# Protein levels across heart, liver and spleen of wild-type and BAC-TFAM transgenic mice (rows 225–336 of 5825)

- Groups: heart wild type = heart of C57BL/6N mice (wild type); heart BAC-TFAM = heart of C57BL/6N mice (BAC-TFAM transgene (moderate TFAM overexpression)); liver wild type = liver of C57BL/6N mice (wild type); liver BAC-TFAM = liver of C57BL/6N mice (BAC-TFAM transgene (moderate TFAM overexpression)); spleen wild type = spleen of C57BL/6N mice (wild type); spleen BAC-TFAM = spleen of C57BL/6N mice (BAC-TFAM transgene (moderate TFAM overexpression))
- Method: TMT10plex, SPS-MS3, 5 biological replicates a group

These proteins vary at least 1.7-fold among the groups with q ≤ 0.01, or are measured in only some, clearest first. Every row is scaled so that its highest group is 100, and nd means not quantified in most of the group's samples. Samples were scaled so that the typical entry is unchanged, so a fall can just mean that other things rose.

Ndufs5 (NADH dehydrogenase [ubiquinone] iron-sulfur protein 5): heart wild type = 100, heart BAC-TFAM = 95, liver wild type = 10, liver BAC-TFAM = 8, spleen wild type = 2, spleen BAC-TFAM = 2; Sult1a1 (Sulfotransferase): heart wild type = 1, heart BAC-TFAM = 2, liver wild type = 64, liver BAC-TFAM = 100, spleen wild type = <1, spleen BAC-TFAM = <1; Timmdc1 (Complex I assembly factor TIMMDC1, mitochondrial): heart wild type = 94, heart BAC-TFAM = 100, liver wild type = 12, liver BAC-TFAM = 13, spleen wild type = <1, spleen BAC-TFAM = <1; Mapt (Microtubule-associated protein tau): heart wild type = 100, heart BAC-TFAM = 90, liver wild type = 3, liver BAC-TFAM = 3, spleen wild type = 2, spleen BAC-TFAM = 2; Plcb1 (1-phosphatidylinositol 4,5-bisphosphate phosphodiesterase beta-1): heart wild type = 40, heart BAC-TFAM = 32, liver wild type = 96, liver BAC-TFAM = 100, spleen wild type = 1, spleen BAC-TFAM = 1; C2cd5 (C2 domain-containing protein 5): heart wild type = 79, heart BAC-TFAM = 84, liver wild type = 1, liver BAC-TFAM = 1, spleen wild type = 98, spleen BAC-TFAM = 100; Ablim2 (Actin-binding LIM protein 2): heart wild type = 100, heart BAC-TFAM = 100, liver wild type = 3, liver BAC-TFAM = 3, spleen wild type = 2, spleen BAC-TFAM = 2; Srr (Serine racemase): heart wild type = 4, heart BAC-TFAM = 4, liver wild type = 100, liver BAC-TFAM = 97, spleen wild type = 1, spleen BAC-TFAM = 1; Cand2 (Cullin-associated NEDD8-dissociated protein 2): heart wild type = 89, heart BAC-TFAM = 100, liver wild type = nd, liver BAC-TFAM = nd, spleen wild type = <1, spleen BAC-TFAM = <1; Odf2 (Outer dense fiber protein 2): heart wild type = 9, heart BAC-TFAM = 9, liver wild type = 2, liver BAC-TFAM = 2, spleen wild type = 98, spleen BAC-TFAM = 100; Deptor (DEP domain-containing mTOR-interacting protein): heart wild type = 2, heart BAC-TFAM = 2, liver wild type = 100, liver BAC-TFAM = 97, spleen wild type = 9, spleen BAC-TFAM = 9; Arhgap30 (Rho GTPase-activating protein 30): heart wild type = nd, heart BAC-TFAM = nd, liver wild type = <1, liver BAC-TFAM = <1, spleen wild type = 100, spleen BAC-TFAM = 100; Vrk2 (Serine/threonine-protein kinase VRK2): heart wild type = nd, heart BAC-TFAM = nd, liver wild type = <1, liver BAC-TFAM = 1, spleen wild type = 89, spleen BAC-TFAM = 100.
Rgn (Regucalcin): heart wild type = nd, heart BAC-TFAM = nd, liver wild type = 83, liver BAC-TFAM = 100, spleen wild type = <1, spleen BAC-TFAM = <1; Stk10 (Serine/threonine-protein kinase 10): heart wild type = 7, heart BAC-TFAM = 6, liver wild type = 2, liver BAC-TFAM = 2, spleen wild type = 100, spleen BAC-TFAM = 99; Camk2d (Calcium/calmodulin-dependent protein kinase type II subunit delta): heart wild type = 97, heart BAC-TFAM = 100, liver wild type = 3, liver BAC-TFAM = 3, spleen wild type = 49, spleen BAC-TFAM = 48; Atp2a2 (Sarcoplasmic/endoplasmic reticulum calcium ATPase 2): heart wild type = 97, heart BAC-TFAM = 100, liver wild type = 5, liver BAC-TFAM = 5, spleen wild type = 2, spleen BAC-TFAM = 2; Pgm5 (Phosphoglucomutase-like protein 5): heart wild type = 90, heart BAC-TFAM = 100, liver wild type = <1, liver BAC-TFAM = 1, spleen wild type = 5, spleen BAC-TFAM = 5; Rps6kb2 (Ribosomal protein S6 kinase beta-2): heart wild type = 2, heart BAC-TFAM = 2, liver wild type = 53, liver BAC-TFAM = 52, spleen wild type = 99, spleen BAC-TFAM = 100; Crat (Carnitine O-acetyltransferase): heart wild type = 90, heart BAC-TFAM = 100, liver wild type = 4, liver BAC-TFAM = 4, spleen wild type = 1, spleen BAC-TFAM = 1; Tkfc (Triokinase/FMN cyclase): heart wild type = 6, heart BAC-TFAM = 6, liver wild type = 97, liver BAC-TFAM = 100, spleen wild type = 2, spleen BAC-TFAM = 2; Sec14l2 (SEC14-like protein 2): heart wild type = 1, heart BAC-TFAM = 1, liver wild type = 100, liver BAC-TFAM = 99, spleen wild type = 5, spleen BAC-TFAM = 4; Ndufa12 (NADH dehydrogenase [ubiquinone] 1 alpha subcomplex subunit 12): heart wild type = 98, heart BAC-TFAM = 100, liver wild type = 16, liver BAC-TFAM = 16, spleen wild type = 2, spleen BAC-TFAM = 2; Serhl (Serine hydrolase-like protein): heart wild type = 77, heart BAC-TFAM = 100, liver wild type = 16, liver BAC-TFAM = 17, spleen wild type = 1, spleen BAC-TFAM = 1; Gmip (GEM-interacting protein): heart wild type = nd, heart BAC-TFAM = nd, liver wild type = <1, liver BAC-TFAM = <1, spleen wild type = 99, spleen BAC-TFAM = 100; Ndufa3 (NADH dehydrogenase [ubiquinone] 1 alpha subcomplex subunit 3): heart wild type = 88, heart BAC-TFAM = 100, liver wild type = 12, liver BAC-TFAM = 12, spleen wild type = <1, spleen BAC-TFAM = <1.
Mical1 ([F-actin]-monooxygenase MICAL1): heart wild type = 28, heart BAC-TFAM = 26, liver wild type = 2, liver BAC-TFAM = 2, spleen wild type = 94, spleen BAC-TFAM = 100; Opa3 (Optic atrophy 3 protein homolog): heart wild type = 100, heart BAC-TFAM = 96, liver wild type = 34, liver BAC-TFAM = 35, spleen wild type = 2, spleen BAC-TFAM = 2; Rapgef4 (Rap guanine nucleotide exchange factor 4): heart wild type = 9, heart BAC-TFAM = 14, liver wild type = 100, liver BAC-TFAM = 94, spleen wild type = <1, spleen BAC-TFAM = <1; Dock8 (Dedicator of cytokinesis protein 8): heart wild type = nd, heart BAC-TFAM = nd, liver wild type = <1, liver BAC-TFAM = 1, spleen wild type = 92, spleen BAC-TFAM = 100; Ndufs8 (NADH dehydrogenase [ubiquinone] iron-sulfur protein 8, mitochondrial): heart wild type = 100, heart BAC-TFAM = 100, liver wild type = 12, liver BAC-TFAM = 12, spleen wild type = 2, spleen BAC-TFAM = 2; Acsl1 (Long-chain-fatty-acid--CoA ligase 1): heart wild type = 93, heart BAC-TFAM = 100, liver wild type = 49, liver BAC-TFAM = 53, spleen wild type = <1, spleen BAC-TFAM = 1; Gsta3 (Glutathione S-transferase A3): heart wild type = 2, heart BAC-TFAM = 2, liver wild type = 100, liver BAC-TFAM = 99, spleen wild type = 2, spleen BAC-TFAM = 2; Ces2e (Pyrethroid hydrolase Ces2e): heart wild type = 1, heart BAC-TFAM = 1, liver wild type = 82, liver BAC-TFAM = 100, spleen wild type = 2, spleen BAC-TFAM = 1; Pgam2 (Phosphoglycerate mutase 2): heart wild type = 100, heart BAC-TFAM = 87, liver wild type = 11, liver BAC-TFAM = 11, spleen wild type = 2, spleen BAC-TFAM = 2; Clpb (Mitochondrial disaggregase): heart wild type = 86, heart BAC-TFAM = 100, liver wild type = 34, liver BAC-TFAM = 32, spleen wild type = 3, spleen BAC-TFAM = 3; Ces1d (Carboxylesterase 1D): heart wild type = 18, heart BAC-TFAM = 19, liver wild type = 90, liver BAC-TFAM = 100, spleen wild type = <1, spleen BAC-TFAM = <1; Idh3g (Isocitrate dehydrogenase [NAD] subunit gamma 1, mitochondrial): heart wild type = 100, heart BAC-TFAM = 100, liver wild type = 4, liver BAC-TFAM = 4, spleen wild type = 2, spleen BAC-TFAM = 2; Mterf2 (Transcription termination factor 2, mitochondrial): heart wild type = 82, heart BAC-TFAM = 100, liver wild type = 2, liver BAC-TFAM = 2, spleen wild type = 2, spleen BAC-TFAM = 2.
Washc4 (WASH complex subunit 4): heart wild type = <1, heart BAC-TFAM = <1, liver wild type = 43, liver BAC-TFAM = 47, spleen wild type = 92, spleen BAC-TFAM = 100; Msrb3 (Methionine-R-sulfoxide reductase B3, mitochondrial): heart wild type = 89, heart BAC-TFAM = 100, liver wild type = 12, liver BAC-TFAM = 12, spleen wild type = 1, spleen BAC-TFAM = 2; Ndufs6 (NADH dehydrogenase [ubiquinone] iron-sulfur protein 6, mitochondrial): heart wild type = 100, heart BAC-TFAM = 94, liver wild type = 21, liver BAC-TFAM = 18, spleen wild type = 3, spleen BAC-TFAM = 3; Pdlim4 (PDZ and LIM domain protein 4): heart wild type = 100, heart BAC-TFAM = 97, liver wild type = 2, liver BAC-TFAM = 2, spleen wild type = 92, spleen BAC-TFAM = 87; Lrch4 (Leucine-rich repeat and calponin homology domain-containing protein 4): heart wild type = nd, heart BAC-TFAM = nd, liver wild type = 1, liver BAC-TFAM = 1, spleen wild type = 95, spleen BAC-TFAM = 100; Etfrf1 (Electron transfer flavoprotein regulatory factor 1): heart wild type = 96, heart BAC-TFAM = 100, liver wild type = 21, liver BAC-TFAM = 20, spleen wild type = 1, spleen BAC-TFAM = 1; Coq5 (2-methoxy-6-polyprenyl-1,4-benzoquinol methylase, mitochondrial): heart wild type = 100, heart BAC-TFAM = 91, liver wild type = 13, liver BAC-TFAM = 13, spleen wild type = 3, spleen BAC-TFAM = 3; Rap2b (Ras-related protein Rap-2b): heart wild type = <1, heart BAC-TFAM = 1, liver wild type = 4, liver BAC-TFAM = 4, spleen wild type = 100, spleen BAC-TFAM = 94; Fbln5 (Fibulin-5): heart wild type = 100, heart BAC-TFAM = 78, liver wild type = <1, liver BAC-TFAM = <1, spleen wild type = 58, spleen BAC-TFAM = 64; Ehbp1l1 (EH domain-binding protein 1-like protein 1): heart wild type = 94, heart BAC-TFAM = 100, liver wild type = <1, liver BAC-TFAM = <1, spleen wild type = 17, spleen BAC-TFAM = 13; Fundc2 (FUN14 domain-containing protein 2): heart wild type = 83, heart BAC-TFAM = 100, liver wild type = 2, liver BAC-TFAM = 2, spleen wild type = 5, spleen BAC-TFAM = 5; Dtna (Dystrobrevin): heart wild type = 99, heart BAC-TFAM = 100, liver wild type = 4, liver BAC-TFAM = 4, spleen wild type = 2, spleen BAC-TFAM = 2; Mettl26 (Methyltransferase-like 26): heart wild type = 2, heart BAC-TFAM = 2, liver wild type = 100, liver BAC-TFAM = 93, spleen wild type = 3, spleen BAC-TFAM = 3.
Clcc1 (Chloride channel CLIC-like protein 1): heart wild type = 2, heart BAC-TFAM = 2, liver wild type = 94, liver BAC-TFAM = 100, spleen wild type = 52, spleen BAC-TFAM = 53; Ube2q1 (Ubiquitin-conjugating enzyme E2 Q1): heart wild type = 1, heart BAC-TFAM = 1, liver wild type = 15, liver BAC-TFAM = 16, spleen wild type = 100, spleen BAC-TFAM = 98; Dip2c (Disco interacting protein 2 homolog C): heart wild type = 90, heart BAC-TFAM = 100, liver wild type = 15, liver BAC-TFAM = 14, spleen wild type = 1, spleen BAC-TFAM = 1; A1cf (APOBEC1 complementation factor): heart wild type = nd, heart BAC-TFAM = nd, liver wild type = 100, liver BAC-TFAM = 91, spleen wild type = <1, spleen BAC-TFAM = <1; Lama4 (Laminin subunit alpha-4): heart wild type = 100, heart BAC-TFAM = 90, liver wild type = 3, liver BAC-TFAM = 3, spleen wild type = 6, spleen BAC-TFAM = 6; Arhgef6 (Rho guanine nucleotide exchange factor 6): heart wild type = 34, heart BAC-TFAM = 38, liver wild type = 2, liver BAC-TFAM = 2, spleen wild type = 99, spleen BAC-TFAM = 100; Wfs1 (Wolframin): heart wild type = 100, heart BAC-TFAM = 97, liver wild type = 5, liver BAC-TFAM = 4, spleen wild type = 1, spleen BAC-TFAM = 2; Tank (TRAF family member-associated NF-kappa-B activator): heart wild type = <1, heart BAC-TFAM = <1, liver wild type = 24, liver BAC-TFAM = 16, spleen wild type = 100, spleen BAC-TFAM = 99; Coq6 (Ubiquinone biosynthesis monooxygenase COQ6, mitochondrial): heart wild type = 93, heart BAC-TFAM = 100, liver wild type = 9, liver BAC-TFAM = 9, spleen wild type = 2, spleen BAC-TFAM = 3; Papss2 (Bifunctional 3'-phosphoadenosine 5'-phosphosulfate synthase 2): heart wild type = 1, heart BAC-TFAM = 1, liver wild type = 80, liver BAC-TFAM = 100, spleen wild type = 5, spleen BAC-TFAM = 5; Ssrp1 (FACT complex subunit SSRP1): heart wild type = 2, heart BAC-TFAM = 2, liver wild type = 36, liver BAC-TFAM = 35, spleen wild type = 91, spleen BAC-TFAM = 100; Kifc3 (Kinesin-like protein KIFC3): heart wild type = 100, heart BAC-TFAM = 98, liver wild type = 11, liver BAC-TFAM = 10, spleen wild type = 1, spleen BAC-TFAM = 1; Synpo (Synaptopodin): heart wild type = 96, heart BAC-TFAM = 100, liver wild type = 2, liver BAC-TFAM = 2, spleen wild type = 26, spleen BAC-TFAM = 22.
Acaa2 (3-ketoacyl-CoA thiolase, mitochondrial): heart wild type = 100, heart BAC-TFAM = 95, liver wild type = 58, liver BAC-TFAM = 59, spleen wild type = 3, spleen BAC-TFAM = 3; Vrk3 (Serine/threonine-protein kinase VRK3): heart wild type = 2, heart BAC-TFAM = 1, liver wild type = 5, liver BAC-TFAM = 5, spleen wild type = 87, spleen BAC-TFAM = 100; Endod1 (Endonuclease domain-containing 1 protein): heart wild type = 9, heart BAC-TFAM = 8, liver wild type = 2, liver BAC-TFAM = 2, spleen wild type = 100, spleen BAC-TFAM = 90; Blnk (B-cell linker protein): heart wild type = nd, heart BAC-TFAM = nd, liver wild type = <1, liver BAC-TFAM = <1, spleen wild type = 100, spleen BAC-TFAM = 96; Sardh (Sarcosine dehydrogenase, mitochondrial): heart wild type = nd, heart BAC-TFAM = nd, liver wild type = 88, liver BAC-TFAM = 100, spleen wild type = <1, spleen BAC-TFAM = <1; Nudt19 (Acyl-coenzyme A diphosphatase NUDT19): heart wild type = 55, heart BAC-TFAM = 52, liver wild type = 78, liver BAC-TFAM = 100, spleen wild type = 1, spleen BAC-TFAM = 1; Mmrn1 (Multimerin-1): heart wild type = 14, heart BAC-TFAM = 20, liver wild type = 1, liver BAC-TFAM = 1, spleen wild type = 95, spleen BAC-TFAM = 100; Alcam (CD166 antigen): heart wild type = 2, heart BAC-TFAM = 2, liver wild type = 92, liver BAC-TFAM = 100, spleen wild type = 4, spleen BAC-TFAM = 4; Gmfg (Glia maturation factor gamma): heart wild type = <1, heart BAC-TFAM = 1, liver wild type = 21, liver BAC-TFAM = 22, spleen wild type = 92, spleen BAC-TFAM = 100; Tefm (Transcription elongation factor, mitochondrial): heart wild type = 100, heart BAC-TFAM = 91, liver wild type = 15, liver BAC-TFAM = 16, spleen wild type = 2, spleen BAC-TFAM = 2; Mfn1 (Mitofusin-1): heart wild type = 96, heart BAC-TFAM = 100, liver wild type = 23, liver BAC-TFAM = 24, spleen wild type = 1, spleen BAC-TFAM = 1; Fah (Fumarylacetoacetase): heart wild type = 8, heart BAC-TFAM = 7, liver wild type = 100, liver BAC-TFAM = 95, spleen wild type = 2, spleen BAC-TFAM = 2; Qrsl1 (Glutamyl-tRNA(Gln) amidotransferase subunit A, mitochondrial): heart wild type = 94, heart BAC-TFAM = 100, liver wild type = 3, liver BAC-TFAM = 3, spleen wild type = 9, spleen BAC-TFAM = 10.
Abcb4 (Phosphatidylcholine translocator ABCB4): heart wild type = 1, heart BAC-TFAM = 1, liver wild type = 96, liver BAC-TFAM = 100, spleen wild type = 7, spleen BAC-TFAM = 7; Fmr1 (Fragile X messenger ribonucleoprotein 1): heart wild type = 2, heart BAC-TFAM = 3, liver wild type = 50, liver BAC-TFAM = 53, spleen wild type = 100, spleen BAC-TFAM = 89; Trim26 (Tripartite motif-containing protein 26): heart wild type = 2, heart BAC-TFAM = 3, liver wild type = 18, liver BAC-TFAM = 18, spleen wild type = 89, spleen BAC-TFAM = 100; Mtco2 (Cytochrome c oxidase subunit 2): heart wild type = 100, heart BAC-TFAM = 97, liver wild type = 8, liver BAC-TFAM = 6, spleen wild type = 2, spleen BAC-TFAM = 2; Lrrfip1 (Leucine-rich repeat flightless-interacting protein 1): heart wild type = 2, heart BAC-TFAM = 2, liver wild type = 86, liver BAC-TFAM = 88, spleen wild type = 90, spleen BAC-TFAM = 100; Cyrib (CYFIP-related Rac1 interactor B): heart wild type = 6, heart BAC-TFAM = 6, liver wild type = 2, liver BAC-TFAM = 2, spleen wild type = 82, spleen BAC-TFAM = 100; Akr1c19 (Aldo-keto reductase family 1, member C19): heart wild type = 2, heart BAC-TFAM = 2, liver wild type = 79, liver BAC-TFAM = 100, spleen wild type = 4, spleen BAC-TFAM = 3; Plin4 (Perilipin-4): heart wild type = 96, heart BAC-TFAM = 100, liver wild type = nd, liver BAC-TFAM = nd, spleen wild type = <1, spleen BAC-TFAM = 1; Eps8l2 (Epidermal growth factor receptor kinase substrate 8-like protein 2): heart wild type = 1, heart BAC-TFAM = 1, liver wild type = 100, liver BAC-TFAM = 96, spleen wild type = nd, spleen BAC-TFAM = nd; Wdr33 (pre-mRNA 3' end processing protein WDR33): heart wild type = <1, heart BAC-TFAM = <1, liver wild type = 29, liver BAC-TFAM = 30, spleen wild type = 87, spleen BAC-TFAM = 100; Arhgef15 (Rho guanine nucleotide exchange factor 15): heart wild type = 95, heart BAC-TFAM = 100, liver wild type = 8, liver BAC-TFAM = 8, spleen wild type = 2, spleen BAC-TFAM = 2; Gpt (Alanine aminotransferase 1): heart wild type = 17, heart BAC-TFAM = 21, liver wild type = 85, liver BAC-TFAM = 100, spleen wild type = 1, spleen BAC-TFAM = 1; Uqcrb (Cytochrome b-c1 complex subunit 7): heart wild type = 89, heart BAC-TFAM = 100, liver wild type = 8, liver BAC-TFAM = 8, spleen wild type = 3, spleen BAC-TFAM = 3.
Uqcrq (Cytochrome b-c1 complex subunit 8): heart wild type = 100, heart BAC-TFAM = 98, liver wild type = 17, liver BAC-TFAM = 16, spleen wild type = 3, spleen BAC-TFAM = 2; Lmcd1 (LIM and cysteine-rich domains protein 1): heart wild type = 100, heart BAC-TFAM = 90, liver wild type = 1, liver BAC-TFAM = 1, spleen wild type = 45, spleen BAC-TFAM = 46; Vcam1 (Vascular cell adhesion protein 1): heart wild type = 5, heart BAC-TFAM = 5, liver wild type = 3, liver BAC-TFAM = 3, spleen wild type = 100, spleen BAC-TFAM = 79; Srpk2 (SRSF protein kinase 2): heart wild type = 88, heart BAC-TFAM = 100, liver wild type = 3, liver BAC-TFAM = 2, spleen wild type = 22, spleen BAC-TFAM = 23; Ugt1a1 (UDP-glucuronosyltransferase 1A1): heart wild type = <1, heart BAC-TFAM = <1, liver wild type = 80, liver BAC-TFAM = 100, spleen wild type = <1, spleen BAC-TFAM = <1; Rel (Proto-oncogene c-Rel): heart wild type = 28, heart BAC-TFAM = 24, liver wild type = 4, liver BAC-TFAM = 4, spleen wild type = 97, spleen BAC-TFAM = 100; Pygb (Glycogen phosphorylase, brain form): heart wild type = 77, heart BAC-TFAM = 100, liver wild type = 2, liver BAC-TFAM = 3, spleen wild type = 9, spleen BAC-TFAM = 9; Cox20 (Cytochrome c oxidase assembly protein COX20, mitochondrial): heart wild type = 83, heart BAC-TFAM = 100, liver wild type = 13, liver BAC-TFAM = 14, spleen wild type = 2, spleen BAC-TFAM = 2; Sirt5 (NAD-dependent protein deacylase sirtuin-5, mitochondrial): heart wild type = 100, heart BAC-TFAM = 76, liver wild type = 26, liver BAC-TFAM = 24, spleen wild type = 1, spleen BAC-TFAM = 2; Cnp (2',3'-cyclic-nucleotide 3'-phosphodiesterase): heart wild type = 3, heart BAC-TFAM = 4, liver wild type = 8, liver BAC-TFAM = 9, spleen wild type = 91, spleen BAC-TFAM = 100; Mndal (Myeloid cell nuclear differentiation antigen-like protein): heart wild type = 3, heart BAC-TFAM = 4, liver wild type = 5, liver BAC-TFAM = 5, spleen wild type = 92, spleen BAC-TFAM = 100; Kmt2b (Histone-lysine N-methyltransferase 2B): heart wild type = nd, heart BAC-TFAM = nd, liver wild type = 1, liver BAC-TFAM = <1, spleen wild type = 98, spleen BAC-TFAM = 100; Adgre5 (Adhesion G protein-coupled receptor E5): heart wild type = <1, heart BAC-TFAM = <1, liver wild type = nd, liver BAC-TFAM = nd, spleen wild type = 100, spleen BAC-TFAM = 98.
F13a1 (Coagulation factor XIII A chain): heart wild type = 78, heart BAC-TFAM = 100, liver wild type = 1, liver BAC-TFAM = 2, spleen wild type = 49, spleen BAC-TFAM = 46; Csnk1e (Casein kinase I isoform epsilon): heart wild type = 99, heart BAC-TFAM = 100, liver wild type = 2, liver BAC-TFAM = 2, spleen wild type = 9, spleen BAC-TFAM = 8; Pdha1 (Pyruvate dehydrogenase E1 component subunit alpha, somatic form, mitochondrial): heart wild type = 100, heart BAC-TFAM = 84, liver wild type = 9, liver BAC-TFAM = 9, spleen wild type = 3, spleen BAC-TFAM = 3; Slc27a1 (Long-chain fatty acid transport protein 1): heart wild type = 92, heart BAC-TFAM = 100, liver wild type = 2, liver BAC-TFAM = 2, spleen wild type = 8, spleen BAC-TFAM = 8; Jph2 (Junctophilin-2): heart wild type = 100, heart BAC-TFAM = 87, liver wild type = nd, liver BAC-TFAM = nd, spleen wild type = <1, spleen BAC-TFAM = <1; Uqcrc1 (Cytochrome b-c1 complex subunit 1, mitochondrial): heart wild type = 100, heart BAC-TFAM = 93, liver wild type = 26, liver BAC-TFAM = 22, spleen wild type = 3, spleen BAC-TFAM = 2; Lpxn (Leupaxin): heart wild type = nd, heart BAC-TFAM = nd, liver wild type = 1, liver BAC-TFAM = 2, spleen wild type = 84, spleen BAC-TFAM = 100; Shprh (E3 ubiquitin-protein ligase SHPRH): heart wild type = 10, heart BAC-TFAM = 11, liver wild type = 2, liver BAC-TFAM = 3, spleen wild type = 100, spleen BAC-TFAM = 98.